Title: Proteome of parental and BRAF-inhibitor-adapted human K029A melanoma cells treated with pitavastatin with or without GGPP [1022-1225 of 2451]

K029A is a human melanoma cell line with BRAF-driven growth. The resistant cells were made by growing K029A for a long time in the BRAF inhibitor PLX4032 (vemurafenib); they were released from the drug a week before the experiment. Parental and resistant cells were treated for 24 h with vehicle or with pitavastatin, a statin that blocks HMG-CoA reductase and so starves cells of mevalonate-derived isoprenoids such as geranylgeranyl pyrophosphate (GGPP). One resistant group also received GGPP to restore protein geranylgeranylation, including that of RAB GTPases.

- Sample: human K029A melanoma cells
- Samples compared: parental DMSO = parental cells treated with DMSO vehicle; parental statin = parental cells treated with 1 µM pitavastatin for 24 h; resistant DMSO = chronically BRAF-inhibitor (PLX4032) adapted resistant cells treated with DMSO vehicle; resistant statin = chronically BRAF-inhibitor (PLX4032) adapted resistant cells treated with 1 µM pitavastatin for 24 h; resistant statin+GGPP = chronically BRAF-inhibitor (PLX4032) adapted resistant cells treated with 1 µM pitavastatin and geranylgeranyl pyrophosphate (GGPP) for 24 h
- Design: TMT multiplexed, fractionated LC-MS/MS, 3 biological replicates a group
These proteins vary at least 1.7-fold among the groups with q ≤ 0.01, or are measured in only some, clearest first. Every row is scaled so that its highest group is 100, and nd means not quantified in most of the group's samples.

FNBP1L: parental DMSO = 94, parental statin = 100, resistant DMSO = 46, resistant statin = 47, resistant statin+GGPP = 39; TXNDC12: parental DMSO = 41, parental statin = 40, resistant DMSO = 90, resistant statin = 96, resistant statin+GGPP = 100; CKS2: parental DMSO = 100, parental statin = 86, resistant DMSO = 51, resistant statin = 30, resistant statin+GGPP = 57; CASP4: parental DMSO = 42, parental statin = 39, resistant DMSO = 100, resistant statin = 72, resistant statin+GGPP = 90; PLD1: parental DMSO = 97, parental statin = 100, resistant DMSO = 33, resistant statin = 38, resistant statin+GGPP = 33; GPC1: parental DMSO = 29, parental statin = 36, resistant DMSO = 55, resistant statin = 100, resistant statin+GGPP = 60; ERC1: parental DMSO = 98, parental statin = 100, resistant DMSO = 43, resistant statin = 44, resistant statin+GGPP = 40; UVSSA: parental DMSO = 35, parental statin = 38, resistant DMSO = 88, resistant statin = 100, resistant statin+GGPP = 84; MAP2K6: parental DMSO = 100, parental statin = 93, resistant DMSO = 45, resistant statin = 44, resistant statin+GGPP = 40; GCA: parental DMSO = 100, parental statin = 91, resistant DMSO = 37, resistant statin = 37, resistant statin+GGPP = 37; TACC3: parental DMSO = 45, parental statin = 41, resistant DMSO = 100, resistant statin = 40, resistant statin+GGPP = 97; MFN1: parental DMSO = 98, parental statin = 100, resistant DMSO = 36, resistant statin = 47, resistant statin+GGPP = 40; PRXL2B: parental DMSO = 100, parental statin = 95, resistant DMSO = 45, resistant statin = 38, resistant statin+GGPP = 42; PXN: parental DMSO = 42, parental statin = 40, resistant DMSO = 100, resistant statin = 87, resistant statin+GGPP = 92; SLC27A1: parental DMSO = 100, parental statin = 100, resistant DMSO = 35, resistant statin = 48, resistant statin+GGPP = 37; NNT: parental DMSO = 94, parental statin = 100, resistant DMSO = 40, resistant statin = 48, resistant statin+GGPP = 41; AGFG1: parental DMSO = 100, parental statin = 97, resistant DMSO = 40, resistant statin = 42, resistant statin+GGPP = 43.
OGA: parental DMSO = 42, parental statin = 40, resistant DMSO = 97, resistant statin = 100, resistant statin+GGPP = 93; POLD4: parental DMSO = 25, parental statin = 29, resistant DMSO = 48, resistant statin = 100, resistant statin+GGPP = 59; OPA1: parental DMSO = 97, parental statin = 100, resistant DMSO = 40, resistant statin = 46, resistant statin+GGPP = 44; HSPB1: parental DMSO = 100, parental statin = 97, resistant DMSO = 40, resistant statin = 47, resistant statin+GGPP = 44; SLC12A2: parental DMSO = 39, parental statin = 44, resistant DMSO = 76, resistant statin = 100, resistant statin+GGPP = 83; NRP2: parental DMSO = 38, parental statin = 43, resistant DMSO = 54, resistant statin = 100, resistant statin+GGPP = 43; RAB7A: parental DMSO = 100, parental statin = 93, resistant DMSO = 45, resistant statin = 39, resistant statin+GGPP = 46; Presenilin-associated rhomboid-like protein, mitochondrial (A0A1W2PP11): parental DMSO = 100, parental statin = 98, resistant DMSO = 37, resistant statin = 42, resistant statin+GGPP = 35; RALY: parental DMSO = 97, parental statin = 100, resistant DMSO = 40, resistant statin = 46, resistant statin+GGPP = 43; NR2F1: parental DMSO = 36, parental statin = 36, resistant DMSO = 100, resistant statin = 77, resistant statin+GGPP = 94; TPM1: parental DMSO = 40, parental statin = 40, resistant DMSO = 87, resistant statin = 52, resistant statin+GGPP = 100; ATP6V1G1: parental DMSO = 100, parental statin = 92, resistant DMSO = 34, resistant statin = 33, resistant statin+GGPP = 32; SAV1: parental DMSO = 37, parental statin = 35, resistant DMSO = 100, resistant statin = 79, resistant statin+GGPP = 92; NFXL1: parental DMSO = 41, parental statin = 42, resistant DMSO = 91, resistant statin = 100, resistant statin+GGPP = 94; MSANTD2: parental DMSO = 31, parental statin = 39, resistant DMSO = 100, resistant statin = 99, resistant statin+GGPP = 95; CSRP2: parental DMSO = 42, parental statin = 41, resistant DMSO = 100, resistant statin = 51, resistant statin+GGPP = 97; RAB23: parental DMSO = 100, parental statin = 82, resistant DMSO = 42, resistant statin = 31, resistant statin+GGPP = 38.
SDC1: parental DMSO = 38, parental statin = 31, resistant DMSO = 82, resistant statin = 100, resistant statin+GGPP = 83; XPC: parental DMSO = 40, parental statin = 42, resistant DMSO = 88, resistant statin = 100, resistant statin+GGPP = 97; ALDH3A2: parental DMSO = 39, parental statin = 38, resistant DMSO = 85, resistant statin = 100, resistant statin+GGPP = 87; CFDP1: parental DMSO = 41, parental statin = 42, resistant DMSO = 88, resistant statin = 100, resistant statin+GGPP = 94; NCOA2: parental DMSO = 100, parental statin = 99, resistant DMSO = 40, resistant statin = 51, resistant statin+GGPP = 41; FAM83D: parental DMSO = 65, parental statin = 62, resistant DMSO = 94, resistant statin = 38, resistant statin+GGPP = 100; PFN1: parental DMSO = 44, parental statin = 41, resistant DMSO = 98, resistant statin = 97, resistant statin+GGPP = 100; CCDC85B: parental DMSO = 32, parental statin = 33, resistant DMSO = 93, resistant statin = 92, resistant statin+GGPP = 100; PBXIP1: parental DMSO = 100, parental statin = 98, resistant DMSO = 46, resistant statin = 99, resistant statin+GGPP = 41; SLC38A10: parental DMSO = 97, parental statin = 100, resistant DMSO = 41, resistant statin = 66, resistant statin+GGPP = 41; NFIX: parental DMSO = 39, parental statin = 40, resistant DMSO = 83, resistant statin = 97, resistant statin+GGPP = 100; DNAJB11: parental DMSO = 92, parental statin = 100, resistant DMSO = 41, resistant statin = 45, resistant statin+GGPP = 41; ZNG1C: parental DMSO = 32, parental statin = 33, resistant DMSO = 100, resistant statin = 88, resistant statin+GGPP = 92; CCNB1: parental DMSO = 61, parental statin = 57, resistant DMSO = 89, resistant statin = 34, resistant statin+GGPP = 100; PIK3C2A: parental DMSO = 99, parental statin = 100, resistant DMSO = 41, resistant statin = 44, resistant statin+GGPP = 45; PTPN12: parental DMSO = 41, parental statin = 41, resistant DMSO = 100, resistant statin = 90, resistant statin+GGPP = 83; HIKESHI: parental DMSO = 34, parental statin = 31, resistant DMSO = 100, resistant statin = 89, resistant statin+GGPP = 87.
P3H4: parental DMSO = 32, parental statin = 33, resistant DMSO = 100, resistant statin = 93, resistant statin+GGPP = 83; SACM1L: parental DMSO = 100, parental statin = 100, resistant DMSO = 41, resistant statin = 52, resistant statin+GGPP = 47; CALD1: parental DMSO = 100, parental statin = 94, resistant DMSO = 47, resistant statin = 41, resistant statin+GGPP = 47; CAV2: parental DMSO = 23, parental statin = 24, resistant DMSO = 98, resistant statin = 93, resistant statin+GGPP = 100; SOD2: parental DMSO = 98, parental statin = 100, resistant DMSO = 41, resistant statin = 47, resistant statin+GGPP = 45; SH2B3: parental DMSO = 37, parental statin = 37, resistant DMSO = 98, resistant statin = 100, resistant statin+GGPP = 90; STAMBPL1: parental DMSO = 38, parental statin = 39, resistant DMSO = 100, resistant statin = 84, resistant statin+GGPP = 98; FHOD1: parental DMSO = 42, parental statin = 42, resistant DMSO = 95, resistant statin = 95, resistant statin+GGPP = 100; SMURF2: parental DMSO = 40, parental statin = 45, resistant DMSO = 97, resistant statin = 75, resistant statin+GGPP = 100; CD58: parental DMSO = 35, parental statin = 32, resistant DMSO = 68, resistant statin = 100, resistant statin+GGPP = 75; FDPS: parental DMSO = 95, parental statin = 100, resistant DMSO = 47, resistant statin = 41, resistant statin+GGPP = 45; AKR1A1: parental DMSO = 100, parental statin = 95, resistant DMSO = 45, resistant statin = 46, resistant statin+GGPP = 41; TRIM21: parental DMSO = 97, parental statin = 100, resistant DMSO = 44, resistant statin = 46, resistant statin+GGPP = 38; PIKFYVE: parental DMSO = 100, parental statin = 98, resistant DMSO = 41, resistant statin = 46, resistant statin+GGPP = 42; LSS: parental DMSO = 85, parental statin = 100, resistant DMSO = 41, resistant statin = 52, resistant statin+GGPP = 42; SPNS1: parental DMSO = 94, parental statin = 100, resistant DMSO = 37, resistant statin = 37, resistant statin+GGPP = 31; PGM2L1: parental DMSO = 38, parental statin = 37, resistant DMSO = 94, resistant statin = 91, resistant statin+GGPP = 100.
SGO2: parental DMSO = 100, parental statin = 100, resistant DMSO = 58, resistant statin = 38, resistant statin+GGPP = 65; AHDC1: parental DMSO = 39, parental statin = 41, resistant DMSO = 99, resistant statin = 93, resistant statin+GGPP = 100; RRM2: parental DMSO = 98, parental statin = 85, resistant DMSO = 100, resistant statin = 39, resistant statin+GGPP = 82; RSBN1: parental DMSO = 40, parental statin = 42, resistant DMSO = 90, resistant statin = 100, resistant statin+GGPP = 88; PLK1: parental DMSO = 89, parental statin = 82, resistant DMSO = 97, resistant statin = 40, resistant statin+GGPP = 100; MDH1: parental DMSO = 100, parental statin = 93, resistant DMSO = 44, resistant statin = 42, resistant statin+GGPP = 42; NAXE: parental DMSO = 100, parental statin = 93, resistant DMSO = 46, resistant statin = 48, resistant statin+GGPP = 41; EPN2: parental DMSO = 36, parental statin = 35, resistant DMSO = 94, resistant statin = 100, resistant statin+GGPP = 85; UBE2C: parental DMSO = 61, parental statin = 50, resistant DMSO = 100, resistant statin = 37, resistant statin+GGPP = 90; CCDC43: parental DMSO = 100, parental statin = 97, resistant DMSO = 38, resistant statin = 41, resistant statin+GGPP = 39; AADAT: parental DMSO = 31, parental statin = 31, resistant DMSO = 100, resistant statin = 86, resistant statin+GGPP = 95; ECT2: parental DMSO = 100, parental statin = 94, resistant DMSO = 68, resistant statin = 39, resistant statin+GGPP = 70; PLXND1: parental DMSO = 43, parental statin = 41, resistant DMSO = 100, resistant statin = 84, resistant statin+GGPP = 98; SCO2: parental DMSO = 95, parental statin = 100, resistant DMSO = 42, resistant statin = 49, resistant statin+GGPP = 42; SNTB2: parental DMSO = 42, parental statin = 41, resistant DMSO = 85, resistant statin = 100, resistant statin+GGPP = 88; NMI: parental DMSO = 37, parental statin = 40, resistant DMSO = 83, resistant statin = 100, resistant statin+GGPP = 88; MYH14: parental DMSO = 100, parental statin = 100, resistant DMSO = 43, resistant statin = 42, resistant statin+GGPP = 44.
TMEM97: parental DMSO = 89, parental statin = 100, resistant DMSO = 34, resistant statin = 33, resistant statin+GGPP = 36; KIAA1671: parental DMSO = 37, parental statin = 38, resistant DMSO = 92, resistant statin = 96, resistant statin+GGPP = 100; PLEKHO2: parental DMSO = 100, parental statin = 100, resistant DMSO = 51, resistant statin = 42, resistant statin+GGPP = 46; LAMP2: parental DMSO = 100, parental statin = 99, resistant DMSO = 28, resistant statin = 41, resistant statin+GGPP = 43; SLC7A5: parental DMSO = 42, parental statin = 45, resistant DMSO = 97, resistant statin = 91, resistant statin+GGPP = 100; NAGPA: parental DMSO = 93, parental statin = 100, resistant DMSO = 37, resistant statin = 42, resistant statin+GGPP = 37; MOCS3: parental DMSO = 45, parental statin = 42, resistant DMSO = 100, resistant statin = 95, resistant statin+GGPP = 93; ACAP2: parental DMSO = 99, parental statin = 100, resistant DMSO = 42, resistant statin = 46, resistant statin+GGPP = 44; HSPB8: parental DMSO = 100, parental statin = 96, resistant DMSO = 39, resistant statin = 42, resistant statin+GGPP = 42; IRAK4: parental DMSO = 100, parental statin = 94, resistant DMSO = 46, resistant statin = 47, resistant statin+GGPP = 41; IPMK: parental DMSO = 100, parental statin = 99, resistant DMSO = 49, resistant statin = 37, resistant statin+GGPP = 44; PPIG: parental DMSO = 98, parental statin = 100, resistant DMSO = 37, resistant statin = 43, resistant statin+GGPP = 37; RASA1: parental DMSO = 41, parental statin = 41, resistant DMSO = 74, resistant statin = 100, resistant statin+GGPP = 75; FN1: parental DMSO = 62, parental statin = 69, resistant DMSO = 41, resistant statin = 100, resistant statin+GGPP = 39; PINX1: parental DMSO = 98, parental statin = 100, resistant DMSO = 55, resistant statin = 38, resistant statin+GGPP = 52; MVD: parental DMSO = 90, parental statin = 100, resistant DMSO = 41, resistant statin = 41, resistant statin+GGPP = 41; CNN2: parental DMSO = 48, parental statin = 41, resistant DMSO = 100, resistant statin = 68, resistant statin+GGPP = 97.
LY75: parental DMSO = 84, parental statin = 100, resistant DMSO = 30, resistant statin = 47, resistant statin+GGPP = 42; RAB17: parental DMSO = 100, parental statin = 85, resistant DMSO = 40, resistant statin = 34, resistant statin+GGPP = 39; MYO1G: parental DMSO = 40, parental statin = 42, resistant DMSO = 62, resistant statin = 100, resistant statin+GGPP = 64; CKAP4: parental DMSO = 41, parental statin = 43, resistant DMSO = 87, resistant statin = 100, resistant statin+GGPP = 79; MTCH2: parental DMSO = 100, parental statin = 95, resistant DMSO = 42, resistant statin = 48, resistant statin+GGPP = 44; THG1L: parental DMSO = 42, parental statin = 44, resistant DMSO = 100, resistant statin = 98, resistant statin+GGPP = 94; CLTB: parental DMSO = 35, parental statin = 39, resistant DMSO = 49, resistant statin = 64, resistant statin+GGPP = 100; PLEKHB2: parental DMSO = 85, parental statin = 100, resistant DMSO = 41, resistant statin = 59, resistant statin+GGPP = 44; MYO1B: parental DMSO = 100, parental statin = 97, resistant DMSO = 45, resistant statin = 42, resistant statin+GGPP = 49; TSC1: parental DMSO = 98, parental statin = 100, resistant DMSO = 42, resistant statin = 50, resistant statin+GGPP = 45; S100A10: parental DMSO = 42, parental statin = 44, resistant DMSO = 81, resistant statin = 100, resistant statin+GGPP = 86; EHD4: parental DMSO = 43, parental statin = 42, resistant DMSO = 100, resistant statin = 79, resistant statin+GGPP = 97; TAP1: parental DMSO = 92, parental statin = 100, resistant DMSO = 41, resistant statin = 53, resistant statin+GGPP = 45; ATP6V1A: parental DMSO = 100, parental statin = 95, resistant DMSO = 43, resistant statin = 46, resistant statin+GGPP = 43; RNF13: parental DMSO = 100, parental statin = 92, resistant DMSO = 37, resistant statin = 60, resistant statin+GGPP = 40; PLSCR3: parental DMSO = 41, parental statin = 36, resistant DMSO = 81, resistant statin = 100, resistant statin+GGPP = 78; FBXL18: parental DMSO = 43, parental statin = 41, resistant DMSO = 100, resistant statin = 98, resistant statin+GGPP = 100.
NAPG: parental DMSO = 100, parental statin = 100, resistant DMSO = 43, resistant statin = 44, resistant statin+GGPP = 44; FOXRED2: parental DMSO = 100, parental statin = 95, resistant DMSO = 36, resistant statin = 39, resistant statin+GGPP = 41; PAGE5: parental DMSO = 39, parental statin = 38, resistant DMSO = 98, resistant statin = 100, resistant statin+GGPP = 74; FECH: parental DMSO = 97, parental statin = 100, resistant DMSO = 43, resistant statin = 47, resistant statin+GGPP = 44; NSUN6: parental DMSO = 44, parental statin = 41, resistant DMSO = 100, resistant statin = 81, resistant statin+GGPP = 96; PDP1: parental DMSO = 39, parental statin = 39, resistant DMSO = 100, resistant statin = 96, resistant statin+GGPP = 90; NSDHL: parental DMSO = 90, parental statin = 100, resistant DMSO = 42, resistant statin = 47, resistant statin+GGPP = 44; VAV2: parental DMSO = 41, parental statin = 42, resistant DMSO = 97, resistant statin = 95, resistant statin+GGPP = 100; GJA9-MYCBP: parental DMSO = 42, parental statin = 39, resistant DMSO = 53, resistant statin = 77, resistant statin+GGPP = 100; MCC: parental DMSO = 100, parental statin = 98, resistant DMSO = 38, resistant statin = 39, resistant statin+GGPP = 32; VMP1: parental DMSO = 100, parental statin = 94, resistant DMSO = 39, resistant statin = 37, resistant statin+GGPP = 36; MRS2: parental DMSO = 97, parental statin = 100, resistant DMSO = 33, resistant statin = 43, resistant statin+GGPP = 43; HSPG2: parental DMSO = 44, parental statin = 46, resistant DMSO = 41, resistant statin = 100, resistant statin+GGPP = 44; MCM2: parental DMSO = 42, parental statin = 43, resistant DMSO = 92, resistant statin = 82, resistant statin+GGPP = 100; SLC30A7: parental DMSO = 38, parental statin = 39, resistant DMSO = 95, resistant statin = 91, resistant statin+GGPP = 100; ST7: parental DMSO = 100, parental statin = 100, resistant DMSO = 42, resistant statin = 44, resistant statin+GGPP = 50; RAD54L: parental DMSO = 100, parental statin = 91, resistant DMSO = 66, resistant statin = 38, resistant statin+GGPP = 63.
IFT27: parental DMSO = 100, parental statin = 92, resistant DMSO = 42, resistant statin = 44, resistant statin+GGPP = 38; SMIM20: parental DMSO = 39, parental statin = 38, resistant DMSO = 100, resistant statin = 92, resistant statin+GGPP = 91; EPHB4: parental DMSO = 33, parental statin = 40, resistant DMSO = 55, resistant statin = 100, resistant statin+GGPP = 65; TMOD2: parental DMSO = 90, parental statin = 100, resistant DMSO = 41, resistant statin = 55, resistant statin+GGPP = 37; RAB29: parental DMSO = 100, parental statin = 84, resistant DMSO = 42, resistant statin = 30, resistant statin+GGPP = 40; GCAT: parental DMSO = 94, parental statin = 100, resistant DMSO = 34, resistant statin = 43, resistant statin+GGPP = 39; TSEN15: parental DMSO = 38, parental statin = 37, resistant DMSO = 77, resistant statin = 70, resistant statin+GGPP = 100; ZC3HAV1: parental DMSO = 42, parental statin = 45, resistant DMSO = 51, resistant statin = 88, resistant statin+GGPP = 100; DBI: parental DMSO = 100, parental statin = 88, resistant DMSO = 38, resistant statin = 41, resistant statin+GGPP = 38; RNF167: parental DMSO = 40, parental statin = 40, resistant DMSO = 88, resistant statin = 100, resistant statin+GGPP = 88; ACAP3: parental DMSO = 96, parental statin = 100, resistant DMSO = 39, resistant statin = 41, resistant statin+GGPP = 39; TERF2IP: parental DMSO = 43, parental statin = 44, resistant DMSO = 97, resistant statin = 95, resistant statin+GGPP = 100; COMMD9: parental DMSO = 100, parental statin = 99, resistant DMSO = 48, resistant statin = 43, resistant statin+GGPP = 44; DHPS: parental DMSO = 43, parental statin = 43, resistant DMSO = 100, resistant statin = 82, resistant statin+GGPP = 88; PHLDB3: parental DMSO = 98, parental statin = 100, resistant DMSO = 34, resistant statin = 40, resistant statin+GGPP = 35; NFU1: parental DMSO = 100, parental statin = 98, resistant DMSO = 34, resistant statin = 49, resistant statin+GGPP = 48; SNX9: parental DMSO = 97, parental statin = 100, resistant DMSO = 43, resistant statin = 45, resistant statin+GGPP = 41.
GFM2: parental DMSO = 94, parental statin = 100, resistant DMSO = 42, resistant statin = 54, resistant statin+GGPP = 48; SH3KBP1: parental DMSO = 43, parental statin = 43, resistant DMSO = 100, resistant statin = 92, resistant statin+GGPP = 84; GNPAT: parental DMSO = 96, parental statin = 100, resistant DMSO = 42, resistant statin = 54, resistant statin+GGPP = 53; GABARAPL2: parental DMSO = 42, parental statin = 47, resistant DMSO = 91, resistant statin = 100, resistant statin+GGPP = 85; TOP2A: parental DMSO = 100, parental statin = 95, resistant DMSO = 83, resistant statin = 41, resistant statin+GGPP = 83; ZKSCAN1: parental DMSO = 41, parental statin = 45, resistant DMSO = 67, resistant statin = 100, resistant statin+GGPP = 67; GSR: parental DMSO = 100, parental statin = 94, resistant DMSO = 44, resistant statin = 44, resistant statin+GGPP = 45; ECM1: parental DMSO = 38, parental statin = 47, resistant DMSO = 44, resistant statin = 100, resistant statin+GGPP = 37; GNA13: parental DMSO = 96, parental statin = 100, resistant DMSO = 45, resistant statin = 51, resistant statin+GGPP = 43; CADM1: parental DMSO = 30, parental statin = 31, resistant DMSO = 44, resistant statin = 100, resistant statin+GGPP = 63; PLP1: parental DMSO = 93, parental statin = 100, resistant DMSO = 38, resistant statin = 66, resistant statin+GGPP = 39; B3GLCT: parental DMSO = 97, parental statin = 100, resistant DMSO = 44, resistant statin = 44, resistant statin+GGPP = 41; IFI35: parental DMSO = 38, parental statin = 34, resistant DMSO = 87, resistant statin = 100, resistant statin+GGPP = 83; ANKS1A: parental DMSO = 100, parental statin = 100, resistant DMSO = 47, resistant statin = 45, resistant statin+GGPP = 41; C1QBP: parental DMSO = 44, parental statin = 43, resistant DMSO = 90, resistant statin = 100, resistant statin+GGPP = 93; SNTB1: parental DMSO = 93, parental statin = 100, resistant DMSO = 44, resistant statin = 66, resistant statin+GGPP = 39; CRTC3: parental DMSO = 100, parental statin = 93, resistant DMSO = 35, resistant statin = 35, resistant statin+GGPP = 36.
SEC24D: parental DMSO = 41, parental statin = 42, resistant DMSO = 76, resistant statin = 100, resistant statin+GGPP = 78; NACC1: parental DMSO = 43, parental statin = 44, resistant DMSO = 100, resistant statin = 87, resistant statin+GGPP = 86; HEG1: parental DMSO = 39, parental statin = 41, resistant DMSO = 88, resistant statin = 100, resistant statin+GGPP = 86; TKFC: parental DMSO = 37, parental statin = 36, resistant DMSO = 88, resistant statin = 100, resistant statin+GGPP = 86; TSPAN31: parental DMSO = 43, parental statin = 47, resistant DMSO = 88, resistant statin = 100, resistant statin+GGPP = 81; C12orf57: parental DMSO = 45, parental statin = 40, resistant DMSO = 37, resistant statin = 71, resistant statin+GGPP = 100; TAPBP: parental DMSO = 100, parental statin = 90, resistant DMSO = 37, resistant statin = 49, resistant statin+GGPP = 43; FAM120C: parental DMSO = 39, parental statin = 39, resistant DMSO = 100, resistant statin = 100, resistant statin+GGPP = 97; KIF5C: parental DMSO = 36, parental statin = 39, resistant DMSO = 93, resistant statin = 100, resistant statin+GGPP = 95; EXOSC6: parental DMSO = 41, parental statin = 43, resistant DMSO = 100, resistant statin = 91, resistant statin+GGPP = 86; FTSJ1: parental DMSO = 41, parental statin = 42, resistant DMSO = 100, resistant statin = 77, resistant statin+GGPP = 84; LMNA: parental DMSO = 39, parental statin = 38, resistant DMSO = 72, resistant statin = 100, resistant statin+GGPP = 75; UBE2K: parental DMSO = 44, parental statin = 44, resistant DMSO = 100, resistant statin = 94, resistant statin+GGPP = 92; TAP2: parental DMSO = 91, parental statin = 100, resistant DMSO = 43, resistant statin = 52, resistant statin+GGPP = 46; TIGAR: parental DMSO = 100, parental statin = 92, resistant DMSO = 44, resistant statin = 44, resistant statin+GGPP = 44; APBB2: parental DMSO = 46, parental statin = 43, resistant DMSO = 98, resistant statin = 93, resistant statin+GGPP = 100; RECQL5: parental DMSO = 47, parental statin = 42, resistant DMSO = 94, resistant statin = 96, resistant statin+GGPP = 100.
TBC1D22B: parental DMSO = 100, parental statin = 93, resistant DMSO = 47, resistant statin = 38, resistant statin+GGPP = 45; STK25: parental DMSO = 100, parental statin = 97, resistant DMSO = 44, resistant statin = 45, resistant statin+GGPP = 41; LMO7: parental DMSO = 44, parental statin = 44, resistant DMSO = 95, resistant statin = 85, resistant statin+GGPP = 100; DDAH2: parental DMSO = 41, parental statin = 44, resistant DMSO = 71, resistant statin = 100, resistant statin+GGPP = 67; ABHD14A-ACY1: parental DMSO = 44, parental statin = 44, resistant DMSO = 99, resistant statin = 100, resistant statin+GGPP = 84; PTRH1: parental DMSO = 100, parental statin = 95, resistant DMSO = 41, resistant statin = 45, resistant statin+GGPP = 42; TGFBRAP1: parental DMSO = 100, parental statin = 96, resistant DMSO = 40, resistant statin = 38, resistant statin+GGPP = 47; TOM1L1: parental DMSO = 100, parental statin = 97, resistant DMSO = 46, resistant statin = 43, resistant statin+GGPP = 43; USP54: parental DMSO = 100, parental statin = 88, resistant DMSO = 39, resistant statin = 36, resistant statin+GGPP = 36; SLC25A13: parental DMSO = 100, parental statin = 95, resistant DMSO = 44, resistant statin = 49, resistant statin+GGPP = 49; TRIM14: parental DMSO = 37, parental statin = 38, resistant DMSO = 92, resistant statin = 76, resistant statin+GGPP = 100; PTPRK: parental DMSO = 36, parental statin = 44, resistant DMSO = 100, resistant statin = 95, resistant statin+GGPP = 99; BIN1: parental DMSO = 36, parental statin = 31, resistant DMSO = 100, resistant statin = 80, resistant statin+GGPP = 84; EXOSC5: parental DMSO = 43, parental statin = 42, resistant DMSO = 100, resistant statin = 78, resistant statin+GGPP = 80; PYCR1: parental DMSO = 98, parental statin = 100, resistant DMSO = 41, resistant statin = 56, resistant statin+GGPP = 49; VPS13C: parental DMSO = 100, parental statin = 100, resistant DMSO = 45, resistant statin = 48, resistant statin+GGPP = 45; LNPK: parental DMSO = 94, parental statin = 100, resistant DMSO = 37, resistant statin = 45, resistant statin+GGPP = 39.